**Polar metabolites in serum of fed and fasted mice with or without induced LIF expression (positive-mode HILIC)**

LIF is a cytokine of the IL-6 family implicated in cancer-associated wasting. Tamoxifen was used to induce transgenic LIF expression in TgLC mice, while tamoxifen-treated TgL mice served as controls. Serum from fed and fasted animals of both lines was analysed for polar metabolites by hydrophilic-interaction LC-MS in positive ion mode.

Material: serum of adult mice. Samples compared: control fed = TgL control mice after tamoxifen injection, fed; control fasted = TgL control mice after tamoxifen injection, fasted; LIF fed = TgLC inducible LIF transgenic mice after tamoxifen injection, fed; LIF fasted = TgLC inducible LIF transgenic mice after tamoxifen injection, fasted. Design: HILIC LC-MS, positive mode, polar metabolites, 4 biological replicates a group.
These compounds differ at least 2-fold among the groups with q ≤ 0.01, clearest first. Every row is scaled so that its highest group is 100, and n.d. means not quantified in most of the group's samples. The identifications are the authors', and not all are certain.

  Methionine sulfoxide [control fed = 100, control fasted = 7, LIF fed = 26, LIF fasted = 5]
  3-Hydroxyanthranilic acid [control fed = 9, control fasted = 86, LIF fed = 99, LIF fasted = 100]
  N-Acetylglutamic acid [control fed = 100, control fasted = 12, LIF fed = 51, LIF fasted = 14]
  Methylguanidine [control fed = 76, control fasted = 18, LIF fed = 100, LIF fasted = 17]
  Thiamine [control fed = 100, control fasted = 93, LIF fed = 56, LIF fasted = 21]
  Cytidine [control fed = 35, control fasted = 87, LIF fed = 79, LIF fasted = 100]
  CAR 10:0 [control fed = 20, control fasted = 100, LIF fed = 25, LIF fasted = 43]
  Imidazoleacetic acid [control fed = 100, control fasted = 25, LIF fed = 97, LIF fasted = 52]
  Taurine [control fed = 33, control fasted = 48, LIF fed = 71, LIF fasted = 100]
  Methionine [control fed = 100, control fasted = 40, LIF fed = 55, LIF fasted = 35]
  CAR 3:0 [control fed = 100, control fasted = 56, LIF fed = 55, LIF fasted = 29]
  Tyrosine [control fed = 100, control fasted = 48, LIF fed = 43, LIF fasted = 43]
  Phenylalanine [control fed = 100, control fasted = 46, LIF fed = 91, LIF fasted = 83]
  Carnosine [control fed = 48, control fasted = 100, LIF fed = 53, LIF fasted = 47]
  Betaine [control fed = 91, control fasted = 100, LIF fed = 44, LIF fasted = 42]

Decanoylcarnitine (CAR 10:0) peaks in fasted control serum, in line with greater fatty-acid oxidation during fasting, and is lower in fasted LIF mice. Methionine sulfoxide and N-acetylglutamate are highest in fed control serum. Taurine is highest in fasted LIF serum.